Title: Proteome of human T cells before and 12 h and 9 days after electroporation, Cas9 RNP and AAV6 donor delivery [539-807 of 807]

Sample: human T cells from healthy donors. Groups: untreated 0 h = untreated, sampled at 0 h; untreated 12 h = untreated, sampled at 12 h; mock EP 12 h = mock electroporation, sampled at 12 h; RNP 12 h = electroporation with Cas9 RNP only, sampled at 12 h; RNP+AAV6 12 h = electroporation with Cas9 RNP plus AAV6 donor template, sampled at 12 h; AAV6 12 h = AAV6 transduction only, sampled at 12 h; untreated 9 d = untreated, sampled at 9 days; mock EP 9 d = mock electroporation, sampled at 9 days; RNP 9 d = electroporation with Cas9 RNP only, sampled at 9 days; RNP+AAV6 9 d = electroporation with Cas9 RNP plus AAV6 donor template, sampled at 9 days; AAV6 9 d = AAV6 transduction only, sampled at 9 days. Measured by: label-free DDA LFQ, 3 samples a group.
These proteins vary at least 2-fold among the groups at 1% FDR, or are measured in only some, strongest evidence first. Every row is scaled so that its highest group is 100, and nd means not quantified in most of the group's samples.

Gene	Protein	untreated 0 h	untreated 12 h	mock EP 12 h	RNP 12 h	RNP+AAV6 12 h	AAV6 12 h	untreated 9 d	mock EP 9 d	RNP 9 d	RNP+AAV6 9 d	AAV6 9 d
NDUFAF4	NADH dehydrogenase [ubiquinone] 1 alpha subcomplex assembly factor 4	58	59	82	100	67	53	27	37	27	40	26
FKBP11	Peptidyl-prolyl cis-trans isomerase FKBP11	57	55	78	94	100	56	41	44	35	30	36
KIF21A	Kinesin-like protein KIF21A	41	49	nd	49	42	100	24	nd	32	20	15
CTPS1	CTP synthase 1	96	100	92	88	82	100	49	64	59	55	51
FRYL	Protein furry homolog-like	61	49	54	61	56	37	77	89	75	100	95
NOC2L	Nucleolar complex protein 2 homolog	56	66	70	71	100	54	34	33	42	41	37
WBP11	WW domain-binding protein 11	100	79	64	67	57	86	47	43	42	47	55
ERAP1	Endoplasmic reticulum aminopeptidase 1	30	35	32	39	35	36	100	95	100	96	95
RAB9A	Ras-related protein Rab-9A	69	61	86	100	92	62	39	39	39	39	39
DIDO1	Death-inducer obliterator 1	44	70	50	49	47	58	100	75	65	68	73
ACOT9	Acyl-coenzyme A thioesterase 9, mitochondrial	32	47	77	100	90	53	68	28	53	59	33
ACTR2	Actin-related protein 2	49	57	52	52	50	56	85	100	98	83	94
GNL3	Guanine nucleotide-binding protein-like 3	69	94	98	100	93	91	61	44	54	55	54
COX7A2L	Cytochrome c oxidase subunit 7A2-like, mitochondrial	40	62	66	61	66	57	95	98	84	100	99
ATRX	Transcriptional regulator ATRX	49	50	31	32	37	39	93	56	53	100	54
CAMK4	Calcium/calmodulin-dependent protein kinase type IV	nd	37	38	35	34	43	63	62	100	61	81
MRPL19	Large ribosomal subunit protein bL19m	36	40	54	58	55	49	88	79	85	100	73
DIABLO	Diablo IAP-binding mitochondrial protein	81	80	74	91	100	75	75	70	55	40	53
DDX47	Probable ATP-dependent RNA helicase DDX47	75	70	97	96	100	71	51	51	43	42	48
WDR12	Ribosome biogenesis protein WDR12	89	92	86	100	87	93	51	57	42	48	49
RAD23A	UV excision repair protein RAD23 homolog A	100	98	68	77	77	98	59	31	58	56	54
UTP18	U3 small nucleolar RNA-associated protein 18 homolog	61	61	83	100	79	63	41	39	37	46	37
PTK2B	Protein-tyrosine kinase 2-beta	63	48	32	47	44	47	100	69	81	83	67
LIMA1	LIM domain and actin-binding protein 1	67	100	62	84	91	99	48	39	58	47	42
MACROD1	ADP-ribose glycohydrolase MACROD1	34	48	98	100	97	53	34	34	37	44	31
ITGAM	Integrin alpha-M	30	nd	nd	nd	nd	nd	100	96	58	59	62
MRPL9	Large ribosomal subunit protein bL9m	30	39	51	42	50	33	98	84	87	98	100
ACAP1	Arf-GAP with coiled-coil, ANK repeat and PH domain-containing protein 1	49	45	47	55	54	49	96	100	99	87	94
CD63	CD63 antigen	73	53	100	80	80	63	37	42	40	39	34
GNL2	Nucleolar GTP-binding protein 2	41	100	69	70	68	82	53	39	47	32	39
TNF	Tumor necrosis factor	71	59	100	97	92	66	37	43	47	37	46
SAMD1	Sterile alpha motif domain-containing protein 1	61	46	55	48	73	38	100	83	70	56	91
GK/GK3	Glycerol kinase	45	64	70	88	100	64	36	44	54	69	58
PTDSS1	Phosphatidylserine synthase 1	36	49	63	65	69	48	75	85	79	100	96
GOLPH3	Golgi phosphoprotein 3	76	100	83	99	66	92	29	29	63	59	43
EIF5	Eukaryotic translation initiation factor 5	74	100	84	86	84	100	52	48	62	63	64
NBEAL2	Neurobeachin-like protein 2	59	46	31	43	33	45	62	79	100	78	81
GFM1	Elongation factor G, mitochondrial	50	60	69	100	74	65	47	37	52	67	47
MAGT1	Dolichyl-diphosphooligosaccharide--protein glycosyltransferase subunit MAGT1	45	35	42	57	49	34	64	100	78	84	77
SPCS2	Signal peptidase complex subunit 2	53	47	56	52	57	51	73	100	75	94	90
MRPS9	Small ribosomal subunit protein uS9m	34	57	79	82	100	69	81	69	67	75	83
DDX52	Probable ATP-dependent RNA helicase DDX52	81	85	98	81	100	75	48	37	60	59	43
NAA50	N-alpha-acetyltransferase 50	75	83	71	74	59	100	44	37	41	42	44
SUMO2/SUMO4	Small ubiquitin-related modifier 2	99	100	49	62	73	100	78	71	71	44	62
FAM241A	Uncharacterized protein FAM241A	59	52	96	79	100	54	nd	37	32	31	46
IDH1	Isocitrate dehydrogenase [NADP] cytoplasmic	65	48	32	39	43	44	68	74	100	92	83
S100A6	Protein S100-A6	56	43	41	44	35	41	68	80	100	65	77
NECAP2	Adaptin ear-binding coat-associated protein 2	70	55	43	44	43	57	68	81	80	95	100
TRADD	Tumor necrosis factor receptor type 1-associated DEATH domain protein	52	35	42	49	49	39	72	71	100	67	76
PRKAR1A	cAMP-dependent protein kinase type I-alpha regulatory subunit	63	67	53	52	48	59	99	86	96	99	100
MCM7	DNA replication licensing factor MCM7	54	54	50	57	58	49	81	91	100	81	86
NACA	Nascent polypeptide-associated complex subunit alpha	98	100	85	85	82	91	49	53	52	48	55
GOSR1	Golgi SNAP receptor complex member 1	72	67	91	100	97	58	34	nd	nd	38	63
ANXA4	Annexin A4	55	39	46	44	55	44	76	92	100	84	98
TRMT10C	tRNA methyltransferase 10 homolog C	68	82	92	91	100	92	54	60	49	53	46
NUP35	Nucleoporin NUP35	71	80	91	100	88	70	45	43	51	70	55
MCCC2	Methylcrotonoyl-CoA carboxylase beta chain, mitochondrial	36	72	85	100	98	73	84	72	66	84	75
MRPL37	Large ribosomal subunit protein mL37	38	44	55	55	57	52	100	92	84	91	88
PLCG1	1-phosphatidylinositol 4,5-bisphosphate phosphodiesterase gamma-1	55	52	42	43	40	46	100	84	93	99	95
RTRAF	RNA transcription, translation and transport factor protein	85	100	82	82	83	100	57	47	55	53	50
ANKLE2	Ankyrin repeat and LEM domain-containing protein 2	76	79	78	100	87	62	46	35	44	49	42
HEATR1	HEAT repeat-containing protein 1	99	72	90	87	100	77	48	47	52	48	55
FGD3	FYVE, RhoGEF and PH domain-containing protein 3	52	45	42	35	43	49	85	94	81	83	100
TMSB4X	Thymosin beta-4	96	85	33	38	34	62	100	99	94	79	70
RPLP1	Large ribosomal subunit protein P1	70	100	99	80	85	84	36	32	47	57	55
RPIA	Ribose-5-phosphate isomerase	100	60	54	87	66	78	45	45	49	37	nd
TOR1A	Torsin-1A	59	47	58	57	63	40	73	73	100	89	89
SRPRB	Signal recognition particle receptor subunit beta	67	67	100	82	89	66	40	39	43	43	44
KCTD5	BTB/POZ domain-containing protein KCTD5	57	100	64	42	58	97	nd	nd	41	nd	nd
PFKM	ATP-dependent 6-phosphofructokinase, muscle type	100	78	91	75	65	90	46	45	52	42	53
FASTKD2	FAST kinase domain-containing protein 2, mitochondrial	91	65	100	94	78	63	48	32	43	50	54
FABP5	Fatty acid-binding protein 5	100	95	80	79	63	93	30	46	49	32	33
DNAH5	Dynein axonemal heavy chain 5	54	nd	31	nd	nd	46	68	98	79	100	65
PPP1R9B	Neurabin-2	53	53	54	34	57	50	96	100	72	84	85
NUP62	Nuclear pore glycoprotein p62	93	89	99	97	100	79	57	49	61	62	72
PFN1	Profilin-1	63	60	56	53	48	63	80	98	100	99	99
ATP2B4	Plasma membrane calcium-transporting ATPase 4	50	35	51	51	58	43	91	84	85	100	87
DNPEP	Aspartyl aminopeptidase	75	88	88	96	100	91	39	42	48	40	34
SMC6	Structural maintenance of chromosomes protein 6	61	33	57	58	62	44	68	80	73	80	100
C2CD5	C2 domain-containing protein 5	68	55	nd	nd	33	50	65	100	79	77	89
GRSF1	G-rich sequence factor 1	65	100	89	96	90	82	46	44	55	54	48
FHIP2A	FHF complex subunit HOOK interacting protein 2A	44	51	54	35	43	57	74	79	100	71	70
SMAP1	Stromal membrane-associated protein 1	47	49	43	32	33	44	100	82	67	74	68
TRAF3IP3	TRAF3-interacting JNK-activating modulator	47	58	62	64	67	56	100	87	79	91	100
PWP2	Periodic tryptophan protein 2 homolog	96	73	100	100	88	78	45	46	44	51	51
GPATCH11	G patch domain-containing protein 11	48	100	39	38	35	84	nd	nd	nd	nd	nd
VPS26B	Vacuolar protein sorting-associated protein 26B	52	37	47	46	39	42	100	72	61	61	68
PAXX	Protein PAXX	89	100	70	74	60	83	36	49	41	47	50
BCS1L	Mitochondrial chaperone BCS1	68	69	100	90	82	57	46	38	46	57	47
RCL1	RNA 3'-terminal phosphate cyclase-like protein	69	76	82	100	75	72	42	38	48	50	45
EIF5A/EIF5AL1	Eukaryotic translation initiation factor 5A-1	100	92	77	72	60	79	47	56	49	45	47
NAA10	N-alpha-acetyltransferase 10	97	100	92	74	70	86	56	75	51	42	55
TRMT112	Multifunctional methyltransferase subunit TRM112-like protein	100	92	87	86	86	99	56	48	55	61	57
FLYWCH2/FLYWCH1	FLYWCH family member 2	90	100	53	46	47	77	55	50	43	54	37
PTBP3	Polypyrimidine tract-binding protein 3	52	55	49	49	44	41	75	100	83	100	78
GEMIN5	Gem-associated protein 5	79	92	94	100	93	88	48	45	38	44	45
TKFC	Triokinase/FMN cyclase	90	100	86	81	92	98	49	41	43	36	36
CHCHD6	MICOS complex subunit MIC25	94	100	97	90	93	76	40	nd	42	37	35
TAOK3	Serine/threonine-protein kinase TAO3	44	48	41	42	41	53	78	71	100	87	75
SAMSN1	SAM domain-containing protein SAMSN-1	88	100	92	97	85	96	54	57	69	32	47
MTCH2	Mitochondrial carrier homolog 2	51	45	52	67	60	53	92	85	81	89	100
PBXIP1	Pre-B-cell leukemia transcription factor-interacting protein 1	48	35	62	75	82	33	88	82	81	94	100
FIBP	Acidic fibroblast growth factor intracellular-binding protein	41	43	57	55	51	53	97	65	87	100	94
GDI1	Rab GDP dissociation inhibitor alpha	77	100	79	77	67	92	37	35	48	59	50
NOL10	Nucleolar protein 10	100	99	97	92	100	71	49	50	43	65	56
UBE2M	NEDD8-conjugating enzyme Ubc12	73	100	64	63	60	80	43	41	41	46	50
NSFL1C	NSFL1 cofactor p47	100	99	79	79	69	89	51	41	53	48	47
MAN2B1	Lysosomal alpha-mannosidase	39	40	36	41	58	33	90	85	80	100	88
RSRC2	Arginine/serine-rich coiled-coil protein 2	77	100	93	56	68	100	53	nd	54	nd	37
OAT	Ornithine aminotransferase, mitochondrial	56	67	98	100	93	71	42	45	65	50	49
ITPR3	Inositol 1,4,5-trisphosphate-gated calcium channel ITPR3	35	47	69	66	62	50	83	61	73	100	83
SRPK1	SRSF protein kinase 1	100	79	62	64	66	69	50	34	42	57	41
POU2F2	POU domain, class 2, transcription factor 2	69	88	99	94	100	89	53	51	47	52	63
FAM162A	Protein FAM162A	75	70	84	83	100	63	48	44	55	60	54
GIMAP8	GTPase IMAP family member 8	nd	nd	33	34	nd	39	99	86	100	80	79
EIF2A	Eukaryotic translation initiation factor 2A	74	84	83	70	64	100	54	54	53	41	55
GRB2	Growth factor receptor-bound protein 2	100	91	80	76	69	83	57	61	65	47	52
CCDC124	Coiled-coil domain-containing protein 124	100	72	70	64	73	66	57	45	52	45	45
YTHDF2	YTH domain-containing family protein 2	75	100	75	76	70	86	52	51	48	46	49
FANCI	Fanconi anemia group I protein	60	57	57	49	52	52	76	78	100	83	75
SMARCD1	SWI/SNF-related matrix-associated actin-dependent regulator of chromatin subfamily D member 1	100	84	77	60	69	71	49	59	53	41	42
SLC25A4	ADP/ATP translocase 1	64	60	100	90	85	53	38	44	62	63	53
TACO1	Translational activator of cytochrome c oxidase 1	36	66	79	85	100	78	61	73	53	61	41
VEZF1	Vascular endothelial zinc finger 1	50	43	53	52	47	51	100	67	62	73	82
BAX	Apoptosis regulator BAX	48	46	49	45	52	44	67	77	76	100	98
MRPL15	Large ribosomal subunit protein uL15m	40	47	71	84	62	69	86	93	84	98	100
IDH3A	Isocitrate dehydrogenase [NAD] subunit alpha, mitochondrial	57	69	86	100	97	63	48	53	52	63	58
SLC38A1	Sodium-coupled neutral amino acid symporter 1	48	60	100	66	65	80	48	47	38	38	46
NPLOC4	Nuclear protein localization protein 4 homolog	100	96	92	97	86	90	55	49	63	67	65
WDR1	WD repeat-containing protein 1	64	62	48	51	44	56	78	100	83	71	82
TOMM70	Mitochondrial import receptor subunit TOM70	60	67	80	100	91	69	49	47	43	46	47
ATPAF1	ATP synthase mitochondrial F1 complex assembly factor 1	83	80	98	100	99	83	49	61	65	82	67
SPATS2L	SPATS2-like protein	nd	61	35	nd	38	nd	100	nd	83	nd	nd
LUC7L3	Luc7-like protein 3	72	100	72	71	70	95	57	49	51	59	57
TMEM222	Transmembrane protein 222	37	42	58	57	53	44	65	68	80	100	95
NUP88	Nuclear pore complex protein Nup88	73	75	76	78	100	82	62	48	51	50	55
HEXIM1	Protein HEXIM1	72	100	64	71	69	84	37	64	45	50	42
HSP90AB1	Heat shock protein HSP 90-beta	100	91	76	73	72	84	49	59	63	50	49
CHMP6	Charged multivesicular body protein 6	58	88	41	71	71	100	96	98	88	88	92
ECHS1	Enoyl-CoA hydratase, mitochondrial	58	75	86	91	100	70	52	41	56	52	53
UBASH3A	Ubiquitin-associated and SH3 domain-containing protein A	41	42	51	49	43	39	100	82	92	81	85
CEBPZ	CCAAT/enhancer-binding protein zeta	99	90	100	90	94	90	50	48	51	51	55
CEP55	Centrosomal protein of 55 kDa	36	nd	nd	nd	nd	nd	96	92	97	100	71
ZFR	Zinc finger RNA-binding protein	72	92	99	83	89	100	68	39	39	68	50
TRB	T cell receptor beta chain MC.7.G5	43	39	43	51	47	49	100	96	72	86	91
APOL3	Apolipoprotein L3	52	nd	nd	38	50	40	47	72	64	100	89
UBE2L3/UBE2L5	Ubiquitin-conjugating enzyme E2 L3	90	65	52	39	36	57	100	85	91	72	90
YTHDF3	YTH domain-containing family protein 3	84	100	92	92	97	89	53	56	44	51	51
COX6B1	Cytochrome c oxidase subunit 6B1	44	57	63	63	62	46	92	92	79	93	100
ERG28	Ergosterol biosynthetic protein 28 homolog	67	38	56	49	54	52	100	98	61	83	87
EIF4E	Eukaryotic translation initiation factor 4E	71	88	80	75	69	100	58	62	52	53	48
RAB27A	Ras-related protein Rab-27A	77	74	84	93	100	71	52	52	44	48	46
CPNE3	Copine-3	84	80	77	86	100	95	48	58	68	66	52
SEC11A	Signal peptidase complex catalytic subunit SEC11A	56	47	65	66	67	57	84	77	80	79	100
AKAP8L	A-kinase anchor protein 8-like	53	89	76	63	75	100	46	50	47	45	40
FBL	rRNA 2'-O-methyltransferase fibrillarin	87	84	93	89	100	89	59	53	50	58	55
PRMT5	Protein arginine N-methyltransferase 5	77	81	91	100	93	86	44	60	59	59	50
ACOX3	Peroxisomal acyl-coenzyme A oxidase 3	74	56	83	100	96	60	44	45	59	50	60
PRC1	Protein regulator of cytokinesis 1	87	72	98	94	100	74	55	56	45	63	58
LUC7L2	Putative RNA-binding protein Luc7-like 2	88	99	70	71	73	100	67	73	53	49	59
ACOT7	Cytosolic acyl coenzyme A thioester hydrolase	40	45	40	42	43	56	68	64	100	75	81
PURB	Transcriptional regulator protein Pur-beta	81	74	98	100	91	83	46	48	43	39	72
BRIX1	Ribosome biogenesis protein BRX1 homolog	87	75	87	86	77	100	47	58	54	47	49
ZYX	Zyxin	62	68	45	41	47	63	100	96	80	73	77
PES1	Pescadillo homolog	49	79	100	83	85	69	43	38	40	49	43
NNT	NAD(P) transhydrogenase, mitochondrial	55	48	64	60	68	51	100	99	82	93	97
LYRM7	Complex III assembly factor LYRM7	82	81	100	92	80	76	46	53	39	37	48
EXOSC2	Exosome complex component RRP4	100	73	51	71	66	67	43	42	50	47	53
UTP25	U3 small nucleolar RNA-associated protein 25 homolog	84	95	89	96	90	100	51	56	52	39	40
CDCA3	Cell division cycle-associated protein 3	100	60	82	67	84	83	52	44	53	45	45
NGDN	Neuroguidin	89	97	78	100	87	94	43	53	75	45	44
AGAP2	Arf-GAP with GTPase, ANK repeat and PH domain-containing protein 2	46	38	45	46	49	55	100	97	86	62	96
LNPEP	Leucyl-cystinyl aminopeptidase	48	49	62	63	69	46	91	96	82	100	96
LIG1	DNA ligase 1	56	62	52	50	58	56	93	100	90	99	100
ATXN2	Ataxin-2	100	93	87	75	75	69	48	52	51	38	38
NFIL3	Nuclear factor interleukin-3-regulated protein	66	100	61	56	51	83	53	56	52	39	42
CHLSN	Protein cholesin	96	100	95	89	96	92	48	51	58	58	69
SUPV3L1	ATP-dependent RNA helicase SUPV3L1, mitochondrial	46	75	98	95	100	67	65	59	59	66	63
HDAC2	Histone deacetylase 2	70	87	81	77	77	100	53	50	54	65	46
TOX4/TOX3	TOX high mobility group box family member 4	61	100	71	74	88	87	76	63	58	46	56
MARK2	Serine/threonine-protein kinase MARK2	83	60	57	53	48	55	84	100	75	71	69
RAB35	Ras-related protein Rab-35	64	50	64	51	56	56	86	100	84	83	85
SLC25A1	Tricarboxylate transport protein, mitochondrial	54	45	60	64	77	46	99	90	91	100	88
MRFAP1	MORF4 family-associated protein 1	56	100	78	74	77	93	47	nd	56	51	49
PCLAF	PCNA-associated factor	nd	99	nd	38	nd	100	68	86	70	71	75
DDX54	ATP-dependent RNA helicase DDX54	89	76	86	100	88	85	76	42	54	54	67
DBN1	Drebrin	96	82	76	74	100	87	41	nd	50	49	48
HSPA4	Heat shock 70 kDa protein 4	88	100	73	74	72	97	49	52	60	51	50
VDAC3	Non-selective voltage-gated ion channel VDAC3	41	54	58	64	67	54	96	100	93	95	92
TPM4	Tropomyosin alpha-4 chain	98	79	48	41	40	82	96	100	88	86	90
GIT2	ARF GTPase-activating protein GIT2	67	56	45	55	49	62	100	98	93	75	76
STXBP2	Syntaxin-binding protein 2	61	59	61	49	56	55	93	100	88	97	94
EFHD2	EF-hand domain-containing protein D2	63	67	55	62	46	59	83	97	100	90	81
MPHOSPH6	M-phase phosphoprotein 6	84	91	79	100	95	94	nd	60	60	nd	42
RRP1	Ribosomal RNA processing protein 1 homolog A	60	85	92	79	100	80	49	47	52	48	53
LCP2	Lymphocyte cytosolic protein 2	59	72	54	48	47	77	100	86	88	90	93
CCDC6	Coiled-coil domain-containing protein 6	100	94	92	82	87	97	42	48	59	47	64
LARP1	La-related protein 1	86	88	100	91	91	98	63	50	60	57	65
BLM	RecQ-like DNA helicase BLM	67	46	51	55	52	55	100	88	86	83	83
OSGEP	tRNA N6-adenosine threonylcarbamoyltransferase	60	55	47	51	51	57	60	54	100	82	81
SMAD2/SMAD3/SMAD9	Mothers against decapentaplegic homolog 2	41	71	64	49	46	53	74	65	96	100	90
TUBB	Tubulin beta chain	64	51	54	54	48	51	66	84	100	78	93
NOC4L	Nucleolar complex protein 4 homolog	100	69	81	88	79	89	58	53	59	63	44
RRP7A	Ribosomal RNA-processing protein 7 homolog A	87	81	100	85	87	80	65	62	46	45	44
ARHGAP9	Rho GTPase-activating protein 9	70	45	65	51	56	52	87	88	91	81	100
SNTB1	Beta-1-syntrophin	83	45	41	55	47	57	100	54	64	79	61
RPN2	Dolichyl-diphosphooligosaccharide--protein glycosyltransferase subunit 2	52	44	61	62	65	46	91	93	92	91	100
PDIA5	Protein disulfide-isomerase A5	87	67	100	85	98	73	50	48	58	65	45
POLDIP2	Polymerase delta-interacting protein 2	44	73	90	100	78	69	55	51	53	55	45
ATP5MF	ATP synthase F(0) complex subunit f, mitochondrial	46	51	71	69	73	56	64	60	67	96	100
DNTTIP2	Deoxynucleotidyltransferase terminal-interacting protein 2	67	90	100	81	92	87	47	46	52	42	43
SMARCA2	SWI/SNF-related matrix-associated actin-dependent regulator of chromatin subfamily A member 2	47	45	52	49	54	47	100	79	81	82	83
RASSF2	Ras association domain-containing protein 2	58	45	52	54	52	52	75	87	79	100	87
TTN	Titin	81	42	49	54	48	48	84	100	58	64	71
TBK1	Serine/threonine-protein kinase TBK1	59	59	55	50	50	52	100	71	93	97	63
RTF2	Replication termination factor 2	52	99	53	46	47	93	93	100	74	75	67
RRM2	Ribonucleoside-diphosphate reductase subunit M2	100	69	71	71	70	81	48	51	59	46	42
ABCD3	ATP-binding cassette sub-family D member 3	95	79	100	90	87	82	46	60	61	79	64
NSD2	Histone-lysine N-methyltransferase NSD2	75	57	54	48	60	48	78	100	89	72	82
RIDA	2-iminobutanoate/2-iminopropanoate deaminase	76	78	80	100	86	75	47	47	49	54	55
IPO7	Importin-7	100	91	83	89	77	92	47	64	68	64	65
SPAG5	Sperm-associated antigen 5	85	100	80	67	75	96	43	nd	62	53	44
BMS1	Ribosome biogenesis protein BMS1 homolog	86	99	93	80	100	97	51	47	56	53	68
FBLL1	RNA 2'-O-methyltransferase FBLL1	66	63	92	96	100	82	45	49	47	59	48
MAP2K3	Dual specificity mitogen-activated protein kinase kinase 3	94	100	92	89	84	93	50	53	46	54	56
DDX20	Probable ATP-dependent RNA helicase DDX20	64	88	100	89	73	99	50	51	45	62	50
SASH3	SAM and SH3 domain-containing protein 3	75	67	45	42	45	66	89	100	95	78	83
EIF2D	Eukaryotic translation initiation factor 2D	94	100	64	57	56	78	62	76	56	45	43
FDPS	Farnesyl pyrophosphate synthase	52	56	47	42	45	55	83	87	100	88	81
METAP1	Methionine aminopeptidase 1	100	98	79	73	75	84	61	46	57	68	72
HELLS	Lymphoid-specific helicase	85	93	58	63	43	79	100	79	91	95	80
KLF13	Krueppel-like factor 13	57	50	60	56	59	58	92	nd	70	100	82
DPP9	Dipeptidyl peptidase 9	65	67	57	62	48	71	74	100	81	63	83
BIN1	Myc box-dependent-interacting protein 1	43	52	49	47	45	55	88	100	78	85	97
DTD1	D-aminoacyl-tRNA deacylase 1	68	100	56	60	62	82	60	62	72	44	69
ZC3HC1	Zinc finger C3HC-type protein 1	100	72	75	82	66	60	56	54	47	45	58
WDR77	Methylosome protein WDR77	90	96	98	83	79	100	52	46	49	49	52
COX4I1	Cytochrome c oxidase subunit 4 isoform 1, mitochondrial	44	49	57	59	62	46	100	98	80	86	85
CALM3/CALM2/CALM1	Calmodulin-3	93	69	51	44	48	49	69	77	100	70	81
RPF2	Ribosome production factor 2 homolog	81	87	90	100	90	91	62	46	54	57	50
PRKACA	cAMP-dependent protein kinase catalytic subunit alpha	74	50	49	57	61	67	99	83	89	96	100
GTF2B	Transcription initiation factor IIB	70	78	87	79	75	100	50	45	58	59	57
NUP37	Nucleoporin Nup37	71	100	80	95	79	81	71	64	55	47	50
GTPBP4	GTP-binding protein 4	56	81	89	100	81	80	53	47	58	56	54
CAPN2	Calpain-2 catalytic subunit	58	46	50	54	48	45	73	77	82	100	75
TIMM9	Mitochondrial import inner membrane translocase subunit Tim9	64	73	92	97	100	65	71	68	44	52	48
SSR4	Translocon-associated protein subunit delta	70	45	73	88	87	52	90	94	100	88	92
FAM98A	Protein FAM98A	79	81	99	100	92	77	65	58	56	71	48
MRPL13	Large ribosomal subunit protein uL13m	53	44	69	67	74	54	71	74	100	77	85
NSUN5	28S rRNA (cytosine-C(5))-methyltransferase	83	72	100	76	80	100	50	68	68	51	49
POLA1	DNA polymerase alpha catalytic subunit	nd	nd	nd	100	77	nd	nd	46	38	41	56
MYO18A	Unconventional myosin-XVIIIa	54	47	50	52	57	54	100	79	83	83	92
POMP	Proteasome maturation protein	48	84	100	84	73	100	nd	nd	nd	nd	nd
CWC15	Spliceosome-associated protein CWC15 homolog	83	100	61	64	57	95	66	50	49	53	53
NDUFA12	NADH dehydrogenase [ubiquinone] 1 alpha subcomplex subunit 12	48	45	85	81	84	63	73	86	85	100	98
NFS1	Cysteine desulfurase	54	91	100	95	89	72	53	51	53	62	45
H2AX/H2AC1	Histone H2AX	57	48	60	69	72	48	80	97	91	93	100
GNB2	Guanine nucleotide-binding protein G(I)/G(S)/G(T) subunit beta-2	75	49	65	62	67	66	93	97	95	100	92
WDR11	WD repeat-containing protein 11	53	48	60	62	62	52	77	77	85	99	100
ATAD2	ATPase family AAA domain-containing protein 2	88	48	75	100	90	55	75	65	77	92	80
TIMM44	Mitochondrial import inner membrane translocase subunit TIM44	54	70	92	89	100	74	59	50	63	63	60
ACTN1	Alpha-actinin-1	93	100	80	80	82	86	57	55	55	49	61
NDUFA13	NADH dehydrogenase [ubiquinone] 1 alpha subcomplex subunit 13	55	47	76	74	87	55	100	73	60	95	81
MCCC1	Methylcrotonoyl-CoA carboxylase subunit alpha, mitochondrial	47	60	94	91	98	75	100	97	82	93	83
SLC35A4	SLC35A4 upstream open reading frame protein	81	66	93	92	100	70	77	61	50	61	70
PNO1	RNA-binding protein PNO1	95	100	80	90	79	100	49	50	53	52	50
FNDC3A	Fibronectin type-III domain-containing protein 3A	63	35	54	42	100	56	45	nd	71	65	nd
RPL36AL	Ribosomal protein eL42-like	91	64	79	72	47	100	nd	nd	nd	34	nd
FLNC	Filamin-C	nd	nd	nd	nd	nd	87	100	nd	82	nd	92